Title: Proteins in crosslinked nuclear extracts of mouse liver, kidney and lung at three daytime points [1-314 of 5967]

Liver, kidney and lung were taken from C57BL/6N mice kept on a 12-hour light–dark cycle, at ZT4, ZT7 and ZT10, where ZT0 is lights-on. This daytime window is when the CLOCK/BMAL1 transcription factor complex is most active on chromatin. The tissues were crosslinked with formaldehyde, and nuclei were isolated, lysed and sonicated. The sheared lysate served as the input material for chromatin immunoprecipitation of CLOCK and BMAL1, and here it is profiled on its own to show how nuclear protein content differs between organs and times.

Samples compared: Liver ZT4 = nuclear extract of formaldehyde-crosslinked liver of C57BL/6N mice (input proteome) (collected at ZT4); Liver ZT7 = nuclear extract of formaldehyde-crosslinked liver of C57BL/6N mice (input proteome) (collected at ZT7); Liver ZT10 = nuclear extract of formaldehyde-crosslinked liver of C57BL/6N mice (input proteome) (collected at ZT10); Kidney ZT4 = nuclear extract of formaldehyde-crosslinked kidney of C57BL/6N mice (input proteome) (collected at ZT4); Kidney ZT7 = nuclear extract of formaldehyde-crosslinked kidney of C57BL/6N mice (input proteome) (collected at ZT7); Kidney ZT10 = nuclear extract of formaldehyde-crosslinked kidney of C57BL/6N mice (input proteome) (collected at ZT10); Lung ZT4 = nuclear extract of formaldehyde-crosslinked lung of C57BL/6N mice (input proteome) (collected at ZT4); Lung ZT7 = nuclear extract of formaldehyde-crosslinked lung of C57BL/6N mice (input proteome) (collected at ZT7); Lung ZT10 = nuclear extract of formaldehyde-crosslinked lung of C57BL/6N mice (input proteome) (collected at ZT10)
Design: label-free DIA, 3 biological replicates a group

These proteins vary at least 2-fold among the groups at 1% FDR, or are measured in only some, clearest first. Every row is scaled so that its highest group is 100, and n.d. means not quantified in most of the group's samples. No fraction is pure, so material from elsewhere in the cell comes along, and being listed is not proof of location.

gene name	protein	Liver ZT4	Liver ZT7	Liver ZT10	Kidney ZT4	Kidney ZT7	Kidney ZT10	Lung ZT4	Lung ZT7	Lung ZT10
Ldhd	Probable D-lactate dehydrogenase, mitochondrial	13	13	15	74	100	37	<1	<1	<1
Hmgcs2	Hydroxymethylglutaryl-CoA synthase, mitochondrial	66	31	100	<1	<1	<1	<1	<1	<1
Ehd2	EH domain-containing protein 2	<1	<1	<1	4	4	3	89	96	100
Gatm	Glycine amidinotransferase, mitochondrial	<1	<1	<1	47	46	100	<1	<1	<1
Cav1	Caveolin-1	<1	<1	<1	3	2	2	81	98	100
Cps1	Carbamoyl-phosphate synthase [ammonia], mitochondrial	54	21	100	<1	<1	<1	<1	<1	<1
Fabp1	Fatty acid-binding protein, liver	78	83	100	1	<1	<1	<1	<1	<1
Pecr	Peroxisomal trans-2-enoyl-CoA reductase	32	32	52	53	87	100	<1	<1	<1
Cbr2	Carbonyl reductase [NADPH] 2	<1	<1	<1	<1	<1	<1	67	100	53
Scgb1a1	Uteroglobin	n.d.	<1	n.d.	<1	<1	<1	100	92	44
Gnmt	Glycine N-methyltransferase	43	26	100	<1	<1	<1	n.d.	<1	n.d.
Bdh1	D-beta-hydroxybutyrate dehydrogenase, mitochondrial	100	37	88	21	22	48	<1	<1	<1
Aldob	Fructose-bisphosphate aldolase B	51	28	100	54	47	62	<1	<1	n.d.
Nudt19	Acyl-coenzyme A diphosphatase NUDT19	4	3	4	61	100	43	<1	<1	<1
Dpep1	Dipeptidase 1	<1	n.d.	<1	55	34	19	86	100	53
Arg1	Arginase-1	63	34	100	<1	n.d.	<1	<1	<1	<1
Ass1	Argininosuccinate synthase	47	51	100	8	18	20	<1	<1	<1
Ehhadh	Peroxisomal bifunctional enzyme	31	23	44	44	85	100	<1	<1	<1
Ephx2	Bifunctional epoxide hydrolase 2	65	74	100	26	51	19	1	<1	<1
Aldh1b1	Aldehyde dehydrogenase X, mitochondrial	92	60	100	2	<1	2	2	2	1
Cavin1	Caveolae-associated protein 1	<1	<1	<1	7	4	1	96	89	100
Sult1a1	Sulfotransferase 1A1	73	61	100	2	<1	1	1	1	1
Hacl1	2-hydroxyacyl-CoA lyase 1	49	32	100	6	4	19	<1	<1	<1
Oxct1	Succinyl-CoA:3-ketoacid coenzyme A transferase 1, mitochondrial	<1	1	1	58	52	100	6	11	6
Myh14	Myosin-14	2	2	1	3	4	2	66	53	100
Cav2	Caveolin-2	n.d.	<1	n.d.	5	3	3	94	98	100
Ppbp	Chemokine subfamily B Cys-X-Cys	2	3	2	1	<1	<1	61	100	99
Pdlim2	PDZ and LIM domain protein 2	<1	<1	<1	37	28	11	84	88	100
Cyp2e1	Cytochrome P450 2E1	55	63	100	3	4	1	<1	<1	<1
Sardh	Sarcosine dehydrogenase, mitochondrial	74	57	100	11	16	21	<1	<1	<1
Postn	Periostin	<1	<1	n.d.	2	1	<1	64	63	100
Gpx3	Glutathione peroxidase 3	<1	<1	<1	47	100	15	8	8	11
Urah	5-hydroxyisourate hydrolase	91	66	100	<1	n.d.	n.d.	<1	<1	<1
Mat1a	S-adenosylmethionine synthase isoform type-1	46	30	100	<1	n.d.	<1	<1	<1	<1
Ak4	Adenylate kinase 4, mitochondrial	13	13	9	100	68	60	<1	<1	<1
Aldh1a1	Aldehyde dehydrogenase 1A1	40	34	100	1	<1	2	73	97	59
Acsm1	Acyl-coenzyme A synthetase ACSM1, mitochondrial	60	32	100	14	11	40	<1	<1	<1
Phyh	Phytanoyl-CoA dioxygenase, peroxisomal	84	100	79	35	65	22	1	1	<1
Nudt7	Peroxisomal coenzyme A diphosphatase NUDT7	39	100	85	6	6	5	1	1	<1
Bcam	Basal cell adhesion molecule	<1	n.d.	n.d.	15	9	4	83	100	75
Cavin2	Caveolae-associated protein 2	<1	1	<1	4	3	1	92	100	96
Fan1	Fanconi-associated nuclease 1	100	80	64	21	21	21	1	1	2
Anxa1	Annexin A1	1	1	2	5	4	3	76	100	74
Lyplal1	Lysophospholipase-like protein 1	10	11	11	43	22	100	1	2	1
Otc	Ornithine transcarbamylase, mitochondrial	60	37	100	<1	3	<1	<1	<1	n.d.
Ldhb	L-lactate dehydrogenase B chain	<1	n.d.	1	97	93	100	14	18	9
Ahnak	AHNAK nucleoprotein (desmoyokin)	1	1	<1	5	4	2	74	74	100
Nid1	Nidogen-1	1	1	1	13	26	3	60	51	100
Sftpb	Pulmonary surfactant-associated protein B	n.d.	n.d.	n.d.	<1	<1	<1	90	100	46
Glul	Glutamine synthetase	69	100	89	9	11	12	3	3	2
Fhl1	Four and a half LIM domains protein 1	2	3	3	20	16	14	100	87	96
Lamc1	Laminin subunit gamma-1	1	<1	1	6	20	3	60	27	100
Ehd4	EH domain-containing protein 4	2	2	2	16	14	13	88	100	96
Krt7	Keratin, type II cytoskeletal 7	2	2	1	41	31	12	70	66	100
Agmat	Guanidino acid hydrolase, mitochondrial	100	52	90	<1	<1	<1	n.d.	n.d.	n.d.
Cd36	Platelet glycoprotein 4	2	2	2	7	6	3	86	100	76
Eppk1	Epiplakin	62	100	41	2	1	1	13	13	18
Gp1bb	Platelet glycoprotein Ib beta chain	2	3	1	3	<1	1	50	85	100
Glyctk	Glycerate kinase	68	63	100	59	76	46	<1	1	n.d.
Dpysl2	Dihydropyrimidinase-related protein 2	3	2	3	6	5	5	58	100	71
Slc4a4	Electrogenic sodium bicarbonate cotransporter 1	6	8	7	64	52	100	1	1	1
Sptbn2	Spectrin beta chain	100	98	57	24	24	20	3	3	3
Fah	Fumarylacetoacetase	55	28	100	28	19	27	1	3	1
Ezr	Ezrin	3	3	3	100	89	98	71	81	80
Acox1	Peroxisomal acyl-coenzyme A oxidase 1	100	67	97	48	96	45	2	2	2
Thbs1	Thrombospondin-1	2	2	1	2	1	2	52	62	100
Nccrp1	F-box only protein 50	n.d.	n.d.	n.d.	100	49	57	<1	<1	n.d.
Gyg1	Glycogenin-1	<1	1	6	16	12	8	74	100	41
Agrn	Agrin	2	1	2	67	51	12	83	84	100
Acox2	Peroxisomal acyl-coenzyme A oxidase 2	55	65	80	42	69	100	1	<1	<1
Cryz	Quinone oxidoreductase	21	16	34	89	96	100	3	4	2
Lamb1	Laminin subunit beta-1	1	2	2	13	31	9	71	50	100
Tkfc	Triokinase/FMN cyclase	36	38	100	20	30	36	<1	<1	<1
Akr1c6	Estradiol 17 beta-dehydrogenase 5	57	62	100	3	15	30	<1	<1	2
Itgb3	Integrin beta-3	3	3	3	2	<1	<1	55	100	76
Vwf	von Willebrand factor	2	2	2	2	2	2	59	70	100
Pakap	PALM2-AKAP2 fusion protein	2	2	2	12	9	5	86	80	100
Flna	Filamin-A	4	4	3	12	14	9	74	80	100
Hpgd	15-hydroxyprostaglandin dehydrogenase [NAD(+)]	48	38	59	2	1	4	60	100	46
Cryl1	Lambda-crystallin homolog	3	2	6	71	91	100	7	9	5
Nipsnap1	Protein NipSnap homolog 1	90	57	100	35	26	39	2	4	2
Fabp4	Fatty acid-binding protein, adipocyte	2	2	4	100	55	61	52	53	18
Ndrg1	Protein NDRG1	2	2	2	99	100	63	3	3	3
Entpd1	Ectonucleoside triphosphate diphosphohydrolase 1	1	1	2	14	10	5	91	100	84
Slco2a1	Solute carrier organic anion transporter family member 2A1	1	4	3	1	n.d.	3	100	88	75
Lama4	Laminin subunit alpha-4	2	2	2	6	10	3	64	47	100
Acsm2	Acyl-coenzyme A synthetase ACSM2, mitochondrial	3	<1	<1	82	100	61	<1	n.d.	n.d.
Akr1c19	Aldo-keto reductase family 1, member C19	53	50	100	15	13	53	1	<1	n.d.
Lamb2	Laminin subunit beta-2	1	1	1	5	12	3	50	17	100
Mgst1	Microsomal glutathione S-transferase 1	53	90	100	1	1	3	6	9	6
Fbln5	Fibulin-5	n.d.	1	n.d.	5	3	3	70	70	100
Mcam	Cell surface glycoprotein MUC18	2	2	2	10	7	3	91	100	82
Hoga1	4-hydroxy-2-oxoglutarate aldolase, mitochondrial	67	25	100	51	42	81	n.d.	<1	<1
Sult1d1	Sulfotransferase 1 family member D1	13	13	24	100	94	60	3	3	1
Sec14l2	SEC14-like protein 2	55	44	100	<1	1	3	60	23	50
Anxa2	Annexin A2	3	2	4	8	8	9	91	100	92
Fdps	Farnesyl pyrophosphate synthase	42	37	100	3	3	3	10	12	6
S100a6	Protein S100-A6	1	1	2	16	13	9	100	77	46
Pygl	Glycogen phosphorylase, liver form	49	67	100	1	1	3	3	2	2
Lmo7	LIM domain only 7	5	6	4	12	12	9	76	73	100
Gamt	Guanidinoacetate N-methyltransferase	76	56	100	14	17	12	3	3	2
Epb41l3	Band 4.1-like protein 3	2	3	5	78	78	100	17	21	20
Pf4	Platelet factor 4	4	5	3	4	1	2	79	100	94
A1cf	APOBEC1 complementation factor	80	100	79	22	24	21	2	2	2
Abat	4-aminobutyrate aminotransferase, mitochondrial	36	20	78	47	33	100	2	2	2
Ugt2b1	UDP-glucuronosyltransferase	54	88	100	18	11	25	1	2	2
Gm4952	Glycine N-acyltransferase-like protein	64	42	100	3	3	2	n.d.	n.d.	n.d.
Dmtn	Dematin	<1	2	1	100	73	37	9	10	11
Plek	Pleckstrin	5	3	3	3	2	3	55	93	100
Anxa3	Annexin A3	1	<1	1	7	6	3	98	100	60
Mmrn1	Multimerin-1	2	2	1	2	1	2	41	58	100
Fahd1	Oxaloacetate tautomerase FAHD1, mitochondrial	41	22	42	100	74	68	3	4	2
Lad1	Ladinin-1	<1	3	3	89	100	22	1	<1	<1
Myh10	Myosin-10	4	5	3	16	22	11	66	50	100
Akr1c13	Aldo-keto reductase family 1 member C13	50	50	100	3	3	9	2	2	2
Tubb4a	Tubulin beta-4A chain	3	3	4	5	7	7	100	53	66
Akr1a1	Aldo-keto reductase family 1 member A1	11	5	18	76	72	100	3	5	2
Cyp2a12	Cytochrome P450 2A12	70	100	90	1	<1	<1	n.d.	n.d.	n.d.
Gsn	Gelsolin	5	4	3	19	18	13	97	100	82
Csrp1	Cysteine and glycine-rich protein 1	3	4	4	25	20	20	93	100	94
Cyp27a1	Sterol 26-hydroxylase, mitochondrial	53	39	100	2	2	4	1	2	2
Coq8a	Atypical kinase COQ8A, mitochondrial	81	62	100	21	18	22	7	2	3
Lyz2	Lysozyme C-2	3	n.d.	2	65	35	34	76	100	56
Ptgis	Prostacyclin synthase	3	6	3	8	6	9	73	100	81
Lrp2	Low-density lipoprotein receptor-related protein 2	10	n.d.	n.d.	52	48	100	<1	<1	<1
Maob	Amine oxidase [flavin-containing] B	59	28	100	<1	<1	3	14	18	16
Cyp2c69	Cytochrome P450, family 2, subfamily c, polypeptide 69	43	22	100	6	<1	<1	n.d.	5	n.d.
Pon1	Serum paraoxonase/arylesterase 1	100	54	89	6	3	3	26	32	21
Hao2	2-Hydroxyacid oxidase 2	2	<1	<1	24	11	100	n.d.	n.d.	n.d.
Aldh1l1	Cytosolic 10-formyltetrahydrofolate dehydrogenase	41	29	100	9	11	22	1	1	1
Lactb2	Endoribonuclease LACTB2	34	25	46	100	76	81	3	5	3
Ugt1a1	UDP-glucuronosyltransferase 1A1	88	71	100	<1	n.d.	1	n.d.	37	n.d.
Sephs2	Selenide, water dikinase 2	54	50	100	21	33	20	4	4	3
Acat3	Acetyl-Coenzyme A acetyltransferase 3	49	39	100	3	2	3	n.d.	n.d.	n.d.
S100a10	Protein S100-A10	4	2	3	27	13	7	100	83	78
Coro1a	Coronin-1A	6	4	6	7	8	10	82	100	74
Tagln2	Transgelin-2	2	2	3	19	19	8	75	100	49
Cda	Cytidine deaminase	10	5	7	100	89	90	1	3	2
Col4a2	Collagen alpha-2(IV) chain	4	4	3	9	25	3	56	27	100
Myh11	Myosin-11	3	3	5	34	36	13	85	50	100
Hmgcl	Hydroxymethylglutaryl-CoA lyase, mitochondrial	100	55	94	47	38	37	5	6	4
Papss2	Bifunctional 3'-phosphoadenosine 5'-phosphosulfate synthase 2	70	72	100	41	46	88	3	3	3
Chdh	Choline dehydrogenase, mitochondrial	74	47	95	43	50	100	1	2	3
Cdh5	Cadherin-5	4	5	3	6	5	3	77	88	100
Dab2	Disabled homolog 2	4	3	4	98	100	64	5	5	4
Fabp3	Fatty acid-binding protein, heart	<1	n.d.	7	96	41	50	94	100	24
Krt8	Keratin, type II cytoskeletal 8	84	100	60	6	5	2	14	8	15
Acadm	Medium-chain specific acyl-CoA dehydrogenase, mitochondrial	30	16	32	59	54	100	5	4	4
Cyp2c29	Cytochrome P450 2C29	70	58	100	n.d.	n.d.	<1	n.d.	n.d.	n.d.
Serpinb9	Leukocyte elastase inhibitor	3	3	4	6	7	8	63	100	49
Cavin3	Caveolae-associated protein 3	3	3	2	31	15	5	92	88	100
Lama5	Laminin subunit alpha-5	<1	<1	<1	7	22	4	47	21	100
Itga6	Integrin alpha-6	4	5	3	99	98	54	91	100	94
Podxl	Podocalyxin	2	3	1	47	29	11	97	100	88
Cryab	Alpha-crystallin B chain	<1	<1	4	100	35	50	44	22	19
Decr2	Peroxisomal 2,4-dienoyl-CoA reductase [(3E)-enoyl-CoA-producing]	59	90	100	13	19	26	1	<1	<1
Bphl	Serine hydrolase BPHL	60	48	74	100	77	80	5	7	4
Retn	Resistin	2	2	3	100	34	41	2	2	3
Akr7a2	Aflatoxin B1 aldehyde reductase member 2	34	35	46	91	100	72	5	6	4
Pklr	Pyruvate kinase PKLR	37	37	100	2	2	6	2	2	2
Atp6v1a	V-type proton ATPase catalytic subunit A	5	4	7	67	71	100	14	17	10
Alpl	Alkaline phosphatase, tissue-nonspecific isozyme	n.d.	<1	<1	100	54	37	1	1	<1
Msn	Moesin	4	7	5	10	10	11	86	74	100
Pcyt2	Ethanolamine-phosphate cytidylyltransferase	49	49	100	14	14	19	6	7	4
Col6a1	Collagen alpha-1(VI) chain	5	4	4	20	27	8	68	63	100
Icam1	Intercellular adhesion molecule 1	2	1	n.d.	3	3	2	87	100	66
Gcdh	Glutaryl-CoA dehydrogenase, mitochondrial	55	52	100	24	26	40	2	2	2
Amacr	Alpha-methylacyl-CoA racemase	29	20	36	56	100	35	1	2	2
Foxl2	Forkhead box protein L2	5	8	9	2	3	5	68	94	100
Tns1	Tensin-1	7	8	6	24	31	15	77	77	100
Gstz1	Maleylacetoacetate isomerase	51	76	100	35	34	29	7	7	4
S100a9	Protein S100-A9	8	11	2	6	3	1	92	100	45
Tgfb1i1	Transforming growth factor beta-1-induced transcript 1 protein	3	5	6	16	18	10	87	86	100
Anxa5	Annexin A5	4	2	4	9	8	6	49	100	32
Prodh	Proline dehydrogenase 1, mitochondrial	83	35	100	44	37	72	4	5	4
Ttpa	Alpha-tocopherol transfer protein	35	50	100	1	1	1	n.d.	18	n.d.
Ugt2b17	UDP-glucuronosyltransferase 2B17	65	65	100	4	4	<1	n.d.	n.d.	n.d.
S100a11	Protein S100-A11	2	2	2	22	22	13	100	98	50
Atp6v0c	V-type proton ATPase 16 kDa proteolipid subunit c	2	6	6	78	82	100	20	21	14
Cnn2	Calponin-2	3	3	4	21	19	8	98	100	89
Mfap2	Microfibrillar-associated protein 2	n.d.	n.d.	n.d.	2	5	1	56	47	100
Acat2	Acetyl-CoA acetyltransferase, cytosolic	80	52	100	19	14	22	6	9	4
4931406C07Rik	Isoform of Q91V76, RIKEN cDNA 4931406C07 gene	18	10	27	100	75	57	4	6	3
Jcad	Junctional cadherin 5-associated protein	5	6	4	6	7	2	73	60	100
Ltbp4	Latent-transforming growth factor beta-binding protein 4	2	9	n.d.	9	11	5	90	81	100
Clmn	Calmin	100	97	64	76	84	47	6	5	6
Asl	Argininosuccinate lyase	40	52	100	17	19	36	3	4	2
Gk	Glycerol kinase	15	9	26	47	54	100	3	5	3
Serpinb6b	NK13	n.d.	3	n.d.	4	6	5	80	100	46
Pcbd1	Pterin-4-alpha-carbinolamine dehydratase	56	45	48	100	80	66	3	3	2
Iqgap2	Ras GTPase-activating-like protein IQGAP2	81	80	100	11	14	16	2	2	3
Sord	Sorbitol dehydrogenase	48	30	100	24	24	42	2	4	3
Tinag	Tubulo-interstitial nephritis antigen	n.d.	n.d.	n.d.	38	100	11	2	2	4
Lama3	Laminin subunit alpha-3	n.d.	4	n.d.	<1	1	<1	44	17	100
Xylb	Xylulose kinase	31	28	53	69	81	100	1	1	1
Tppp3	Tubulin polymerization-promoting protein family member 3	n.d.	n.d.	2	2	1	2	100	90	64
Limch1	LIM and calponin homology domains-containing protein 1	n.d.	n.d.	n.d.	5	5	3	72	73	100
Cyp2a4	Cytochrome P450 2A4	55	43	100	7	9	9	3	1	1
Acaa2	3-ketoacyl-CoA thiolase, mitochondrial	100	71	98	21	21	21	8	8	6
Krt18	Keratin, type I cytoskeletal 18	86	100	50	8	6	3	8	5	8
Efemp1	EGF-containing fibulin-like extracellular matrix protein 1	n.d.	3	3	8	8	7	92	100	80
Pde5a	cGMP-specific 3',5'-cyclic phosphodiesterase	n.d.	n.d.	n.d.	<1	2	2	79	75	100
Ogn	Mimecan	3	1	3	20	7	4	100	95	86
Cd44	CD44 antigen	2	3	5	3	1	n.d.	84	100	60
Dsg2	Desmoglein-2	100	95	64	8	6	7	8	5	8
Shmt1	Serine hydroxymethyltransferase, cytosolic	47	33	100	12	10	30	2	4	3
Hbp1	HMG box-containing protein 1	100	48	55	12	10	49	4	4	3
Cryzl2	Quinone oxidoreductase-like protein 2	6	5	9	49	47	100	1	2	2
Myl4	Myosin light chain 4	<1	1	11	<1	<1	n.d.	100	33	49
Stbd1	Starch-binding domain-containing protein 1	68	52	100	8	5	5	12	13	14
Cd93	Complement component C1q receptor	n.d.	n.d.	n.d.	6	5	2	100	99	75
Krt19	Keratin, type I cytoskeletal 19	3	6	3	18	14	10	78	75	100
Akap12	A-kinase anchor protein 12	3	3	2	18	12	9	94	100	83
Aldh1a7	Aldehyde dehydrogenase, cytosolic 1	32	33	100	3	2	4	27	34	17
Acsm3	Acyl-coenzyme A synthetase ACSM3, mitochondrial	32	18	33	71	100	3	n.d.	n.d.	n.d.
Grhpr	Glyoxylate reductase/hydroxypyruvate reductase	77	48	100	58	59	65	8	11	5
Epb41l2	Band 4.1-like protein 2	8	8	7	8	8	7	72	86	100
Lgals9	Galectin-9	65	100	83	4	3	4	14	13	15
Kyat3	Kynurenine--oxoglutarate transaminase 3	44	25	73	22	15	100	3	3	2
Phgdh	D-3-phosphoglycerate dehydrogenase	4	6	21	62	100	77	79	53	41
Cat	Catalase	100	63	84	50	55	32	6	7	4
Col6a3	Collagen, type VI, alpha 3	8	6	4	27	32	9	65	63	100
Cyp2d26	Cytochrome P450 2D26	64	34	100	4	1	18	2	2	2
Tagln	Transgelin	2	4	6	65	55	17	96	100	50
Cyp2d22	Cytochrome P450	89	74	100	6	4	8	13	14	17
Fmo2	Dimethylaniline monooxygenase [N-oxide-forming] 2	2	1	3	5	6	13	82	100	85
Plvap	Plasmalemma vesicle-associated protein	3	5	3	25	27	14	77	63	100
Iqgap1	Ras GTPase-activating-like protein IQGAP1	5	5	6	14	16	20	82	80	100
Pxmp4	Peroxisomal membrane protein 4	13	53	16	31	47	100	2	6	2
Bin2	Bridging integrator 2	5	6	8	3	2	1	70	100	100
Cdo1	Cysteine dioxygenase type 1	100	87	74	15	18	2	10	18	10
Hsd17b2	Estradiol 17-beta-dehydrogenase 2	47	57	100	<1	1	1	n.d.	n.d.	n.d.
Ltbp1	Latent-transforming growth factor beta-binding protein 1	n.d.	n.d.	n.d.	6	9	3	71	67	100
Gsta3	Glutathione S-transferase A3	80	56	100	8	5	5	9	12	5
Cyp2c23	Cytochrome P450 2C44	77	74	100	2	4	2	<1	3	1
Clic3	Chloride intracellular channel protein 3	<1	<1	n.d.	4	3	2	93	100	68
Fermt3	Fermitin family homolog 3	3	4	4	2	2	3	56	73	100
Ndrg2	Protein NDRG2	62	45	100	7	9	3	8	6	4
Pdia5	Protein disulfide-isomerase A5	100	77	100	7	8	10	10	11	9
Col6a2	Collagen alpha-2(VI) chain	6	5	5	24	30	10	79	65	100
Magi3	Membrane-associated guanylate kinase, WW and PDZ domain-containing protein 3	22	22	17	7	7	6	71	63	100
Gls	Glutaminase kidney isoform, mitochondrial	n.d.	3	3	76	53	100	28	35	30
Cdh16	Cadherin-16	n.d.	n.d.	n.d.	100	75	74	n.d.	<1	n.d.
Nnmt	Nicotinamide N-methyltransferase	30	43	100	3	3	2	7	6	6
Cyp4f14	Leukotriene-B4 omega-hydroxylase 3	70	54	100	1	n.d.	6	3	4	4
Hspa12b	Heat shock 70 kDa protein 12B	2	3	3	5	5	7	85	86	100
Niban2	Protein Niban 2	3	3	3	12	14	13	85	100	86
Aadat	Kynurenine/alpha-aminoadipate aminotransferase, mitochondrial	4	3	7	51	21	100	n.d.	n.d.	n.d.
Dtx3l	E3 ubiquitin-protein ligase DTX3L	82	100	75	6	8	7	21	18	27
Itga8	Integrin alpha-8	<1	<1	1	4	3	2	95	100	90
Nrp1	Neuropilin-1	n.d.	5	4	12	10	11	93	100	93
Cyp1a2	Cytochrome P450 1A2	54	81	100	<1	n.d.	<1	<1	7	3
Pter	N-acetyltaurine hydrolase	15	9	30	57	39	100	2	n.d.	n.d.
Vim	Vimentin	9	8	5	14	13	3	71	63	100
Cmbl	Carboxymethylenebutenolidase homolog	55	39	100	59	73	50	7	7	5
Twf2	Twinfilin-2	5	4	5	11	10	15	74	100	58
Pm20d1	N-fatty-acyl-amino acid synthase/hydrolase PM20D1	100	75	86	74	37	37	5	6	5
Rmdn2	Regulator of microtubule dynamics protein 2	81	59	100	4	4	6	26	28	29
Dnajc12	DnaJ homolog subfamily C member 12	3	2	4	84	100	43	n.d.	n.d.	n.d.
Crot	Peroxisomal carnitine O-octanoyltransferase	56	34	83	44	85	100	2	3	3
Acad11	Acyl-CoA dehydrogenase family member 11	65	65	100	33	78	70	2	2	2
Fhl2	Four and a half LIM domains protein 2	<1	1	n.d.	100	95	38	13	1	6
Atp6v1d	V-type proton ATPase subunit D	4	4	5	100	61	71	8	9	7
Mpst	3-mercaptopyruvate sulfurtransferase	100	43	95	47	42	40	6	9	5
Plpp1	Phospholipid phosphatase 1	5	12	6	61	36	34	93	100	86
Baat	Bile acid-CoA:amino acid N-acyltransferase	57	54	100	<1	n.d.	2	15	n.d.	15
Thbd	Thrombomodulin	1	<1	<1	3	2	1	98	100	78
Aldh4a1	Delta-1-pyrroline-5-carboxylate dehydrogenase, mitochondrial	90	30	100	65	46	70	5	8	5
Acss2	Acetyl-coenzyme A synthetase, cytoplasmic	49	64	100	16	24	29	5	4	3
Mettl26	Methyltransferase-like 26	45	45	74	75	100	37	7	8	6
Gp5	Platelet glycoprotein V	2	1	n.d.	n.d.	n.d.	n.d.	60	100	74
Mb	Myoglobin	<1	n.d.	30	1	<1	n.d.	100	30	25
Akr1b1	Aldo-keto reductase family 1 member B1	5	5	10	44	30	100	36	49	24
Endog	Endonuclease G, mitochondrial	100	100	94	45	41	36	8	8	5
Shmt2	Serine hydroxymethyltransferase, mitochondrial	79	66	100	70	59	77	7	9	7
Gpt	Alanine aminotransferase 1	75	58	100	5	4	8	7	14	4
Atpif1	Isoform of O35143, ATP synthase F1 subunit epsilon	9	1	6	100	68	86	34	23	26
Acta1	Actin, alpha skeletal muscle	<1	<1	3	4	3	1	100	6	10
Rida	2-iminobutanoate/2-iminopropanoate deaminase	73	29	68	100	81	46	3	5	3
Agl	Glycogen debranching enzyme	34	33	100	2	2	5	3	1	2
Arhgdia	Rho GDP-dissociation inhibitor 1	4	4	8	59	32	23	57	100	40
Parvb	Beta-parvin	4	9	4	8	7	4	62	100	80
Scin	Scinderin	n.d.	n.d.	n.d.	82	85	100	3	1	n.d.
Pah	Phenylalanine-4-hydroxylase	61	58	100	21	29	35	3	n.d.	n.d.
Thnsl2	Threonine synthase-like 2	14	17	27	45	57	100	4	4	2
Nherf2	Na(+)/H(+) exchange regulatory cofactor NHE-RF2	5	6	4	27	23	11	94	97	100
Gcat	2-amino-3-ketobutyrate coenzyme A ligase, mitochondrial	63	46	100	30	26	63	5	6	4
Dpysl3	Dihydropyrimidinase-related protein 3	5	4	9	16	13	18	69	100	83
Gstt2	Glutathione S-transferase theta-2	16	12	41	85	100	45	7	8	4
Dglucy	D-glutamate cyclase, mitochondrial	31	22	52	58	82	100	6	6	5
Klc3	Kinesin light chain 3	5	3	4	40	31	33	100	92	98
Setdb1	Histone-lysine N-methyltransferase SETDB1	44	28	100	12	12	18	2	2	1
Hagh	Hydroxyacylglutathione hydrolase, mitochondrial	71	47	100	54	47	43	6	8	5
Gpihbp1	Glycosylphosphatidylinositol-anchored high density lipoprotein-binding protein 1	5	3	5	7	3	n.d.	100	98	54
Ca3	Carbonic anhydrase 3	75	37	100	7	3	11	6	8	3
Npnt	Nephronectin	n.d.	2	n.d.	3	2	3	56	30	100
Abhd14b	Putative protein-lysine deacylase ABHD14B	61	54	74	100	92	65	7	8	4
Tpm2	Tropomyosin beta chain	3	2	4	32	21	6	100	38	57
Entpd5	Ectonucleoside triphosphate diphosphohydrolase 5	29	17	45	60	54	100	8	11	4
Epx	Eosinophil peroxidase	17	25	12	3	3	11	45	38	100
Hk1	Hexokinase-1	4	4	5	31	30	100	58	69	64
Lgals3	Galectin-3	3	3	4	21	16	12	85	100	39
Aass	Alpha-aminoadipic semialdehyde synthase, mitochondrial	69	30	100	24	37	34	<1	<1	<1
Ugt2b34	UDP-glucuronosyltransferase	57	72	100	2	<1	6	n.d.	n.d.	n.d.
Irag1	Inositol 1,4,5-triphosphate receptor associated 1	8	9	4	28	30	19	63	59	100
Fbln1	Fibulin-1	7	11	8	15	18	12	95	93	100
Fgb	Fibrinogen beta chain	12	14	16	14	13	7	66	66	100
Ugdh	UDP-glucose 6-dehydrogenase	73	39	100	26	28	32	7	12	5
Col4a1	Collagen alpha-1(IV) chain	3	3	3	6	19	2	47	16	100
Lcp1	Plastin-2	8	9	12	6	9	6	60	100	37
Mxra8	Matrix remodeling-associated protein 8	4	5	5	17	10	8	94	100	85
Etnppl	Ethanolamine-phosphate phospho-lyase	69	80	100	2	3	3	n.d.	4	n.d.
Capg	Macrophage-capping protein	2	7	7	100	39	61	74	86	46
Iigp1	Interferon-inducible GTPase 1	55	51	100	3	3	3	9	13	7

Each organ's own signature stands out: urea-cycle enzymes (Cps1, Arg1, Ass1) and Fabp1 are highest in liver, Gatm, Ldhd and Nudt19 in kidney, and caveolae proteins (Cav1, Cav2, Cavin1, Ehd2) together with the club-cell protein Scgb1a1 in lung. Many abundant cytoplasmic, mitochondrial and peroxisomal enzymes are present, so this is a crude nuclear fraction rather than pure nuclei. Differences between time points within one organ are smaller and may partly reflect how cleanly each preparation was fractionated.